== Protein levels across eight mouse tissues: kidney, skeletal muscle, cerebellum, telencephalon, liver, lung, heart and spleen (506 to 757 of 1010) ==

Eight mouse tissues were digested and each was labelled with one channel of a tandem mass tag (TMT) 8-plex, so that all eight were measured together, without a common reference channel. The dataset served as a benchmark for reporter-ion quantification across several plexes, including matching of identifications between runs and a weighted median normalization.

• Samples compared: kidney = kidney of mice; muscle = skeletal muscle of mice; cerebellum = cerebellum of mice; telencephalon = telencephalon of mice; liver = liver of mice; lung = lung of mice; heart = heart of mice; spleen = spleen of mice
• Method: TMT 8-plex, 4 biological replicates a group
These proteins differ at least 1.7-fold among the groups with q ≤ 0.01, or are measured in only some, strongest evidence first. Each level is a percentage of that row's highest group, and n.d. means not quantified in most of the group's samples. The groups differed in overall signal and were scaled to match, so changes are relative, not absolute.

Symbol	Accession	Description	kidney	muscle	cerebellum	telencephalon	liver	lung	heart	spleen
Bphl	Q8R164	Serine hydrolase BPHL	100	36	41	33	71	40	40	40
Dnaja1	P63037	DnaJ homolog subfamily A member 1	79	53	61	79	83	57	34	100
Dlat	Q8BMF4	Dihydrolipoyllysine-residue acetyltransferase component of pyruvate dehydrogenase complex, mitochondrial	67	53	57	64	45	46	100	38
Sdha	Q8K2B3	Succinate dehydrogenase [ubiquinone] flavoprotein subunit, mitochondrial	78	62	56	49	58	42	100	45
Map6	Q7TSJ2	Microtubule-associated protein 6	21	31	74	100	19	26	22	26
Apoa2	P09813	Apolipoprotein A-II	46	32	29	21	49	100	70	43
Cfl2	P45591	Cofilin-2	32	100	54	40	35	30	38	31
Calr	P14211	Calreticulin	67	52	65	61	96	57	42	100
Rps28	P62858	Small ribosomal subunit protein eS28	58	35	45	42	78	36	37	100
Hsp90aa1	P07901	Heat shock protein HSP 90-alpha	67	42	89	100	70	59	57	75
Esd	Q9R0P3	S-formylglutathione hydrolase	94	42	49	47	100	49	45	62
Rps20	P60867	Small ribosomal subunit protein uS10	56	36	22	38	100	51	35	34
Rpl26	P61255	Large ribosomal subunit protein uL24	72	66	38	45	100	29	48	71
Clta	O08585	Clathrin light chain A	46	41	81	100	36	45	37	54
Acat2	Q8CAY6	Acetyl-CoA acetyltransferase, cytosolic	45	100	30	34	67	31	51	26
Ivd	Q9JHI5	Isovaleryl-CoA dehydrogenase, mitochondrial	99	71	43	43	73	48	100	40
Grhpr	Q91Z53	Glyoxylate reductase/hydroxypyruvate reductase	44	100	30	44	49	73	69	40
Nudt19	P11930	Acyl-coenzyme A diphosphatase NUDT19	100	50	30	36	39	34	51	30
Ptbp1	P17225	Polypyrimidine tract-binding protein 1	47	20	19	25	46	50	18	100
Fkbp1a	P26883	Peptidyl-prolyl cis-trans isomerase FKBP1A	47	68	78	100	38	60	48	54
Picalm	Q7M6Y3	Phosphatidylinositol-binding clathrin assembly protein	66	100	69	67	49	65	38	75
Bsg	P18572	Basigin	38	100	41	33	40	42	56	38
Apex1	P28352	DNA repair nuclease/redox regulator APEX1	23	75	53	37	17	21	21	100
Hnrnpc	Q9Z204	Heterogeneous nuclear ribonucleoproteins C1/C2	33	31	60	49	34	46	37	100
Ndufb8	Q9D6J5	NADH dehydrogenase [ubiquinone] 1 beta subcomplex subunit 8, mitochondrial	65	55	51	52	59	51	100	42
Sptb	P15508	Spectrin beta chain, erythrocytic	47	61	87	85	38	100	51	96
Ugp2	Q91ZJ5	UTP--glucose-1-phosphate uridylyltransferase	60	100	43	49	100	57	70	41
Gnb2	P62880	Guanine nucleotide-binding protein G(I)/G(S)/G(T) subunit beta-2	51	49	71	100	45	57	58	46
Ap2m1	P84091	AP-2 complex subunit mu	66	40	77	100	64	56	55	47
Pdha1	P35486	Pyruvate dehydrogenase E1 component subunit alpha, somatic form, mitochondrial	55	87	62	63	42	51	100	44
Lap3	Q9CPY7	Cytosol aminopeptidase	68	100	34	32	71	46	46	37
Pnp	P23492	Purine nucleoside phosphorylase	52	41	31	33	67	100	45	61
Prkar1a	Q9DBC7	cAMP-dependent protein kinase type I-alpha regulatory subunit	18	23	100	72	25	25	32	25
Prrt2	E9PUL5	Proline-rich transmembrane protein 2	24	21	100	85	18	55	22	29
Hspa9	P38647	Stress-70 protein, mitochondrial	100	54	66	64	96	50	91	53
Adh5	P28474	Alcohol dehydrogenase class-3	46	33	36	32	100	34	35	35
Uqcrfs1	Q9CR68	Cytochrome b-c1 complex subunit Rieske, mitochondrial	55	60	53	52	43	42	100	46
Myef2	Q8C854	Myelin expression factor 2	15	16	100	24	21	20	15	36
Serpina1b	P22599	Alpha-1-antitrypsin 1-2	35	42	29	30	46	100	57	46
Rpl17	Q9CPR4	Large ribosomal subunit protein uL22	60	41	68	70	75	43	38	100
Fmo5	P97872	Flavin-containing monooxygenase 5	43	51	47	34	100	74	40	85
Ahsg	P29699	Alpha-2-HS-glycoprotein	55	58	34	42	49	100	74	53
Cryz	P47199	Quinone oxidoreductase	100	33	29	25	40	32	31	37
Pdia4	P08003	Protein disulfide-isomerase A4	54	45	44	41	100	59	65	99
Hgd	O09173	Homogentisate 1,2-dioxygenase	51	30	22	22	100	30	29	22
Ces2a	Q8QZR3	Pyrethroid hydrolase Ces2a	28	100	25	39	77	34	32	22
Hmgb2	P30681	High mobility group protein B2	40	45	29	26	37	47	49	100
Ndufv1	Q91YT0	NADH dehydrogenase [ubiquinone] flavoprotein 1, mitochondrial	66	55	52	55	54	50	100	42
Atox1	O08997	Copper transport protein ATOX1	92	50	42	44	100	50	48	80
Hint2	Q9D0S9	Adenosine 5'-monophosphoramidase HINT2	78	56	43	41	68	59	100	39
Zyx	Q62523	Zyxin	40	100	39	40	28	61	32	67
Ogdh	Q60597	2-oxoglutarate dehydrogenase complex component E1	69	74	49	49	49	61	100	40
Ddx5	Q61656	Probable ATP-dependent RNA helicase DDX5	47	40	67	51	45	50	38	100
Hnrnpl	Q8R081	Heterogeneous nuclear ribonucleoprotein L	46	40	68	57	42	45	34	100
Hnrnpk	P61979	Heterogeneous nuclear ribonucleoprotein K	45	44	75	50	39	45	35	100
Pygl	Q9ET01	Glycogen phosphorylase, liver form	34	43	37	37	100	44	39	34
Pa2g4	P50580	Proliferation-associated protein 2G4	40	100	36	43	63	36	32	65
Atp6v0d1	P51863	V-type proton ATPase subunit d 1	45	49	65	100	46	46	45	37
Lyz2	P08905	Lysozyme C-2	58	34	36	45	42	100	51	92
Pebp1	P70296	Phosphatidylethanolamine-binding protein 1	66	61	96	100	51	54	67	44
Arhgdib	Q61599	Rho GDP-dissociation inhibitor 2	32	28	27	32	31	34	28	100
Ppia	P17742	Peptidyl-prolyl cis-trans isomerase A	78	48	86	100	82	88	52	100
Gnai1	B2RSH2	Guanine nucleotide-binding protein G(i) subunit alpha-1	38	100	87	93	29	49	48	44
Acadl	P51174	Long-chain specific acyl-CoA dehydrogenase, mitochondrial	70	46	35	36	51	43	100	35
Syt2	P46097	Synaptotagmin-2	27	100	77	39	65	38	30	28
Sfxn3	Q91V61	Sideroflexin-3	55	57	89	100	39	57	62	66
S100a10	P08207	Protein S100-A10	42	26	31	45	36	100	43	30
Adk	P55264	Adenosine kinase	37	38	43	37	100	49	45	37
Anpep	P97449	Aminopeptidase N	100	34	30	29	25	26	26	31
Nipsnap1	O55125	Protein NipSnap homolog 1	56	38	47	57	100	56	71	40
Rplp1	P47955	Large ribosomal subunit protein P1	57	59	39	50	100	67	60	70
Rab6a/Rab6b	P35279	Ras-related protein Rab-6A	43	63	91	100	58	53	39	56
Ezr	P26040	Ezrin	100	46	47	53	37	70	48	87
Bdh1	Q80XN0	D-beta-hydroxybutyrate dehydrogenase, mitochondrial	85	44	65	67	100	58	65	39
Pipox	Q9D826	Peroxisomal sarcosine oxidase	73	63	34	43	94	86	100	33
Tmpo	Q61029	Lamina-associated polypeptide 2, isoforms beta/delta/epsilon/gamma	43	40	42	46	34	50	34	100
Palm	Q9Z0P4	Paralemmin-1	52	53	80	100	39	29	25	44
Slc25a5	P51881	ADP/ATP translocase 2	86	43	78	55	100	48	62	66
Ptms	Q9D0J8	Parathymosin	82	53	79	82	100	76	33	78
Rbmxl1/Rbmx	Q91VM5	RNA binding motif protein, X-linked-like-1	48	43	75	53	41	39	37	100
Sirt2	Q8VDQ8	NAD-dependent protein deacetylase sirtuin-2	74	81	100	90	64	94	76	36
Rps6	P62754	Small ribosomal subunit protein eS6	56	42	41	53	87	54	54	100
Apoa1	Q00623	Apolipoprotein A-I	49	41	42	45	51	100	71	57
Atp6v1e1	P50518	V-type proton ATPase subunit E 1	63	55	77	100	56	54	54	34
Msra	Q9D6Y7	Mitochondrial peptide methionine sulfoxide reductase	94	100	51	50	78	30	53	26
Nherf1	P70441	Na(+)/H(+) exchange regulatory cofactor NHE-RF1	100	38	81	52	53	36	33	54
Nudc	O35685	Nuclear migration protein nudC	38	55	86	53	33	46	34	100
Clybl	Q8R4N0	Citramalyl-CoA lyase, mitochondrial	72	30	41	65	46	40	100	32
Amacr	O09174	Alpha-methylacyl-CoA racemase	100	40	38	40	74	66	49	38
Rpl24	Q8BP67	Large ribosomal subunit protein eL24	50	45	39	42	100	50	36	71
Pcnp	Q6P8I4	PEST proteolytic signal-containing nuclear protein	41	28	57	49	51	52	42	100
Serpina1a/Serpina1c	P07758	Alpha-1-antitrypsin 1-1	49	57	33	31	49	100	90	55
Ppp3r1	Q63810	Calcineurin subunit B type 1	42	60	89	100	42	48	57	46
Ndrg2	Q9QYG0	Protein NDRG2	35	100	71	59	73	37	61	36
Add1	Q9QYC0	Alpha-adducin	60	48	100	91	51	60	31	96
Syn2	Q64332	Synapsin-2	39	59	77	100	50	61	61	41
Tardbp	Q921F2	TAR DNA-binding protein 43	50	49	87	56	42	46	46	100
Acadsb	Q9DBL1	Short/branched chain specific acyl-CoA dehydrogenase, mitochondrial	52	40	30	38	58	100	53	29
Dlst	Q9D2G2	Dihydrolipoyllysine-residue succinyltransferase component of 2-oxoglutarate dehydrogenase complex, mitochondrial	68	49	64	58	50	48	100	46
Rps5	P97461	Small ribosomal subunit protein uS7	84	100	58	57	88	75	45	97
Gls	D3Z7P3	Glutaminase kidney isoform, mitochondrial	54	61	81	100	27	27	23	43
Ndufb4	Q9CQC7	NADH dehydrogenase [ubiquinone] 1 beta subcomplex subunit 4	80	68	57	58	65	44	100	57
Cavin1	O54724	Caveolae-associated protein 1	35	46	34	33	38	100	60	43
Mapre1	Q61166	Microtubule-associated protein RP/EB family member 1	58	42	75	82	71	82	64	100
Hdgf	P51859	Hepatoma-derived growth factor	38	42	83	43	41	47	32	100
Chchd3	Q9CRB9	MICOS complex subunit Mic19	55	48	79	56	44	34	100	53
Atp2a3	Q64518	Sarcoplasmic/endoplasmic reticulum calcium ATPase 3	32	100	22	27	38	33	54	19
Cttn	Q60598	Src substrate cortactin	74	26	52	100	55	78	34	39
Atp5me	Q06185	ATP synthase F(0) complex subunit e, mitochondrial	62	65	49	44	43	37	100	24
Hacl1	Q9QXE0	2-hydroxyacyl-CoA lyase 1	41	100	46	41	45	23	23	39
Isoc2a	P85094	Isochorismatase domain-containing protein 2A	78	59	64	65	100	57	69	40
Rps8	P62242	Small ribosomal subunit protein eS8	67	73	49	55	94	91	76	100
Atp5if1	O35143	ATPase inhibitor, mitochondrial	100	38	66	94	38	35	57	33
Lama2	Q60675	Laminin subunit alpha-2	46	100	33	34	25	58	94	63
Ces1c	P23953	Carboxylesterase 1C	59	44	46	37	57	100	61	66
Dctn1	O08788	Dynactin subunit 1	51	80	82	90	69	75	41	100
Ntm	Q99PJ0	Neurotrimin	33	37	92	100	23	33	48	32
Epb41l3	Q9WV92	Band 4.1-like protein 3	68	57	100	84	42	51	26	65
Rpl36	P47964	Large ribosomal subunit protein eL36	73	35	51	63	100	67	75	72
Eef1d	P57776	Elongation factor 1-delta	69	71	44	46	84	72	59	100
Gmppa	Q922H4	Mannose-1-phosphate guanylyltransferase regulatory subunit alpha	100	50	41	87	72	46	51	30
Sv2b	Q8BG39	Synaptic vesicle glycoprotein 2B	38	57	65	100	42	68	59	49
Ube2i	P63280	SUMO-conjugating enzyme UBC9	38	42	50	37	36	30	35	100
Ndufb6	Q3UIU2	NADH dehydrogenase [ubiquinone] 1 beta subcomplex subunit 6	61	41	36	38	44	51	100	27
Anxa1	P10107	Annexin A1	40	36	31	40	40	100	51	50
Dynll2	Q9D0M5	Dynein light chain 2, cytoplasmic	48	54	95	100	59	63	48	43
Phb1	P67778	Prohibitin 1	86	54	77	75	93	55	100	71
Asl	Q91YI0	Argininosuccinate lyase	34	33	24	27	100	29	33	24
Cpt2	P52825	Carnitine O-palmitoyltransferase 2, mitochondrial	60	51	38	35	66	63	100	38
Mtarc2	Q922Q1	Mitochondrial amidoxime reducing component 2	98	50	80	60	100	49	40	47
Pdia6	Q922R8	Protein disulfide-isomerase A6	59	55	51	54	100	73	45	87
Rpl28	P41105	Large ribosomal subunit protein eL28	58	50	52	49	86	34	35	100
Actg1	P63260	Actin, cytoplasmic 2	64	49	64	81	48	94	57	100
Tmsb4x	P20065	Thymosin beta-4	16	11	24	41	17	24	16	100
S100a9	P31725	Protein S100-A9	26	40	33	34	35	64	23	100
Camk2d	Q6PHZ2	Calcium/calmodulin-dependent protein kinase type II subunit delta	54	51	100	94	48	58	70	61
Sars1	P26638	Serine--tRNA ligase, cytoplasmic	60	48	100	88	54	69	28	94
Rps19	Q9CZX8	Small ribosomal subunit protein eS19	60	62	49	48	94	73	54	100
Gpx4	O70325	Phospholipid hydroperoxide glutathione peroxidase GPX4	98	50	65	100	48	54	37	51
Hibadh	Q99L13	3-hydroxyisobutyrate dehydrogenase, mitochondrial	100	44	50	45	99	52	53	41
Hnrnpa1	P49312	Heterogeneous nuclear ribonucleoprotein A1	46	39	60	60	53	69	60	100
Prdx3	P20108	Thioredoxin-dependent peroxide reductase, mitochondrial	96	79	51	53	74	51	100	43
Eif3a	P23116	Eukaryotic translation initiation factor 3 subunit A	60	46	55	55	63	62	38	100
Ptgr2	Q8VDQ1	Prostaglandin reductase 2	93	56	44	54	100	72	74	44
Hyou1	Q9JKR6	Hypoxia up-regulated protein 1	32	87	29	24	39	100	46	36
Elavl1	P70372	ELAV-like protein 1	51	58	72	69	45	50	41	100
Rpl5	P47962	Large ribosomal subunit protein uL18	77	58	52	53	100	52	57	88
Rpl3	P27659	Large ribosomal subunit protein uL3	76	38	47	51	89	57	36	100
Ppp3ca	P63328	Protein phosphatase 3 catalytic subunit alpha	29	40	55	100	42	43	41	33
Sec31a	Q3UPL0	Protein transport protein Sec31A	76	28	36	57	100	71	38	81
Ces1f	Q91WU0	Carboxylesterase 1F	84	45	34	41	100	58	47	37
Cyb5r3	Q9DCN2	NADH-cytochrome b5 reductase 3	62	43	41	51	100	80	82	38
Mag	P20917	Myelin-associated glycoprotein	25	25	100	85	36	36	40	30
Rhoa/Rhoc	Q9QUI0	Transforming protein RhoA	58	50	88	69	46	71	53	100
Ap2a2	P17427	AP-2 complex subunit alpha-2	76	45	86	94	54	100	54	85
Tgm2	P21981	Protein-glutamine gamma-glutamyltransferase 2	65	83	42	46	71	100	74	70
Hmga1	P17095	High mobility group protein HMG-I/HMG-Y	30	31	60	38	28	31	31	100
Prkcg	P63318	Protein kinase C gamma type	48	42	100	96	40	36	38	39
Pbld1/Pbld2	Q9DCG6	Phenazine biosynthesis-like domain-containing protein 1	58	51	34	40	100	40	33	39
Napb	P28663	Beta-soluble NSF attachment protein	38	49	69	100	36	39	46	33
Psap	Q61207	Prosaposin	63	50	57	45	54	41	45	100
Eif4b	Q8BGD9	Eukaryotic translation initiation factor 4B	45	43	67	67	52	48	27	100
Ttr	P07309	Transthyretin	55	44	42	42	67	100	84	71
Synj1	Q8CHC4	Synaptojanin-1	39	41	88	100	30	52	40	56
Me1	P06801	NADP-dependent malic enzyme	97	61	52	63	100	97	89	45
Atp5mg	Q9CPQ8	ATP synthase F(0) complex subunit g, mitochondrial	66	77	52	54	68	67	100	48
Acad11	Q80XL6	Acyl-CoA dehydrogenase family member 11	100	45	56	38	84	24	33	40
Rpl14	Q9CR57	Large ribosomal subunit protein eL14	51	27	38	44	100	72	45	76
Hnrnpu	Q8VEK3	Heterogeneous nuclear ribonucleoprotein U	50	55	67	59	51	56	44	100
Ppa1	Q9D819	Inorganic pyrophosphatase	43	49	39	47	100	55	49	38
Srsf3	P84104	Serine/arginine-rich splicing factor 3	68	39	74	47	46	46	41	100
Myl12b/Myl9	Q3THE2	Myosin regulatory light chain 12B	44	47	48	47	40	63	52	100
Dnajc5	P60904	DnaJ homolog subfamily C member 5	32	33	100	58	39	31	26	40
Actr2	P61161	Actin-related protein 2	54	58	66	71	55	48	44	100
Gc	P21614	Vitamin D-binding protein	45	40	31	29	57	100	47	44
Gstk1	Q9DCM2	Glutathione S-transferase kappa 1	58	100	43	50	77	69	78	46
Anxa7	Q07076	Annexin A7	62	53	70	75	59	100	46	91
Gstz1	Q9WVL0	Maleylacetoacetate isomerase	63	49	36	40	100	38	55	41
Cryzl2	Q3UNZ8	Quinone oxidoreductase-like protein 2	100	83	45	45	73	59	73	39
Rpl38	Q9JJI8	Large ribosomal subunit protein eL38	36	100	41	40	49	48	46	46
Gltp	Q9JL62	Glycolipid transfer protein	38	100	18	16	19	15	28	14
Tmed9	Q99KF1	Transmembrane emp24 domain-containing protein 9	66	43	77	67	71	62	49	100
Acot7	Q91V12	Cytosolic acyl coenzyme A thioester hydrolase	39	63	100	90	40	57	59	50
Ppp2ca/Ppp2cb	P63330	Serine/threonine-protein phosphatase 2A catalytic subunit alpha isoform	53	37	85	100	48	49	47	58
Snd1	Q78PY7	Staphylococcal nuclease domain-containing protein 1	48	45	39	44	100	47	35	60
Tufm	Q8BFR5	Elongation factor Tu, mitochondrial	86	67	63	67	65	56	100	57
Cyfip2/Cyfip1	Q5SQX6	Cytoplasmic FMR1-interacting protein 2	100	50	30	30	42	76	57	47
Ndufab1	Q9CR21	Acyl carrier protein, mitochondrial	100	79	63	78	54	39	79	34
Eno1	P17182	Alpha-enolase	80	67	84	100	78	54	58	64
Rpl4	Q9D8E6	Large ribosomal subunit protein uL4	59	69	49	66	83	43	47	100
Rpl29	P47915	Large ribosomal subunit protein eL29	65	46	47	56	100	50	50	89
G6pdx	Q00612	Glucose-6-phosphate 1-dehydrogenase X	48	37	79	64	37	72	51	100
Arf5	P84084	ADP-ribosylation factor 5	49	61	88	100	49	66	43	69
Fbn1	Q61554	Fibrillin-1	39	100	30	37	39	78	63	86
Tagln3	Q9R1Q8	Transgelin-3	50	59	94	100	56	91	100	42
Rab14	Q91V41	Ras-related protein Rab-14	69	40	88	100	45	50	58	60
Rpl7	P14148	Large ribosomal subunit protein uL30	67	77	76	66	95	54	44	100
Aldh5a1	Q8BWF0	Succinate-semialdehyde dehydrogenase, mitochondrial	91	54	100	98	100	58	67	52
Acot2/Acot1	Q9QYR9	Acyl-coenzyme A thioesterase 2, mitochondrial	60	38	37	42	48	73	100	46
Map1b	P14873	Microtubule-associated protein 1B	45	48	89	100	41	40	34	52
Septin2	P42208	Septin-2	57	58	52	53	69	100	96	86
Eif3f	Q9DCH4	Eukaryotic translation initiation factor 3 subunit F	50	43	67	60	54	58	38	100
Gnaq	P21279	Guanine nucleotide-binding protein G(q) subunit alpha	46	95	100	81	36	55	40	55
Ndufa6	Q9CQZ5	NADH dehydrogenase [ubiquinone] 1 alpha subcomplex subunit 6	53	67	42	48	44	40	100	41
Pzp	Q61838	Pregnancy zone protein	60	60	36	47	59	100	78	54
Hpca/Hpcal1/Ncald	P84075	Neuron-specific calcium-binding protein hippocalcin	40	56	100	92	30	39	34	55
Aco1	P28271	Cytoplasmic aconitate hydratase	95	59	53	51	100	78	69	64
Chdh	Q8BJ64	Choline dehydrogenase, mitochondrial	100	66	53	60	83	49	46	38
Qdpr	Q8BVI4	Dihydropteridine reductase	71	74	70	70	100	53	63	43
Taldo1	Q93092	Transaldolase	65	56	51	45	61	53	48	100
Atad3a	Q925I1	ATPase family AAA domain-containing protein 3A	55	100	81	60	46	42	58	59
Psma3	O70435	Proteasome subunit alpha type-3	45	100	42	53	69	60	75	67
Mettl26	Q9DCS2	Methyltransferase-like 26	97	51	61	52	100	42	34	75
Slc8a2	Q8K596	Sodium/calcium exchanger 2	55	52	100	92	37	70	42	59
Atp6v1g2	Q9WTT4	V-type proton ATPase subunit G 2	29	38	68	100	32	33	36	37
Cplx1	P63040	Complexin-1	63	39	100	53	31	33	32	37
Rap1b	Q99JI6	Ras-related protein Rap-1b	50	49	43	52	48	100	65	58
Samhd1	Q60710	Deoxynucleoside triphosphate triphosphohydrolase SAMHD1	35	48	28	30	43	64	45	100
Rpl35	Q6ZWV7	Large ribosomal subunit protein uL29	53	100	36	48	75	46	55	62
Acyp1	P56376	Acylphosphatase-1	36	33	92	72	65	36	100	50
Anxa6	P14824	Annexin A6	53	93	58	52	74	82	85	100
Rpl23a	P62751	Large ribosomal subunit protein uL23	51	40	38	55	100	40	45	69
Actr1b	Q8R5C5	Beta-centractin	34	100	59	68	25	36	57	58
Eif5a/Eif5a2	P63242	Eukaryotic translation initiation factor 5A-1	64	74	49	47	73	87	74	100
Fasn	P19096	Fatty acid synthase	44	46	49	52	100	64	30	51
Hmgcl	P38060	Hydroxymethylglutaryl-CoA lyase, mitochondrial	73	55	35	39	100	36	51	38
Hsd17b8	P50171	(3R)-3-hydroxyacyl-CoA dehydrogenase	53	25	70	54	47	49	36	100
Gk	Q64516	Glycerol kinase	100	32	43	46	45	48	40	39
Matr3	Q8K310	Matrin-3	59	72	100	80	59	64	38	97
Tuba4a	P68368	Tubulin alpha-4A chain	56	68	73	100	66	57	64	42
Rps18	P62270	Small ribosomal subunit protein uS13	100	92	60	62	83	56	39	87
Sgta	Q8BJU0	Small glutamine-rich tetratricopeptide repeat-containing protein alpha	63	46	76	100	42	62	57	65
Rpl36a	P83882	Large ribosomal subunit protein eL42	60	61	65	58	68	38	31	100
Phb2	O35129	Prohibitin-2	95	57	79	73	100	51	98	73
Gss	P51855	Glutathione synthetase	100	70	61	46	55	40	74	64
Tubb3	Q9ERD7	Tubulin beta-3 chain	40	38	75	100	50	58	53	51
Rps4x	P62702	Small ribosomal subunit protein eS4	62	67	52	53	86	63	56	100
Slc25a10	Q9QZD8	Mitochondrial dicarboxylate carrier	47	66	39	42	100	47	42	36
Dusp3	Q9D7X3	Dual specificity protein phosphatase 3	47	100	39	55	77	74	93	58
Rbm3	O89086	RNA-binding protein 3	47	80	85	44	32	40	41	100
S100b	P50114	Protein S100-B	36	45	100	39	41	68	56	27
Hsd17b10	O08756	3-hydroxyacyl-CoA dehydrogenase type-2	82	58	52	52	100	55	85	49
Actr3	Q99JY9	Actin-related protein 3	67	46	60	62	58	55	55	100
Dhrs1	Q99L04	Dehydrogenase/reductase SDR family member 1	73	47	63	73	100	46	42	72
Atp5mj	P56379	ATP synthase F(0) complex subunit j, mitochondrial	50	39	28	25	31	34	100	30
Slc25a11	Q9CR62	Mitochondrial 2-oxoglutarate/malate carrier protein	72	80	88	77	49	49	100	52
Psmc5	P62196	26S proteasome regulatory subunit 8	70	46	75	66	94	74	70	100
Abcd3	P55096	ATP-binding cassette sub-family D member 3	96	80	61	57	100	45	42	39
Tkt	P40142	Transketolase	78	58	64	64	85	74	53	100
Haao	Q78JT3	3-hydroxyanthranilate 3,4-dioxygenase	47	47	41	43	100	43	46	54
Pccb	Q99MN9	Propionyl-CoA carboxylase beta chain, mitochondrial	48	100	48	91	40	64	76	40
Ftcd	Q91XD4	Formimidoyltransferase-cyclodeaminase	41	48	39	40	100	56	55	46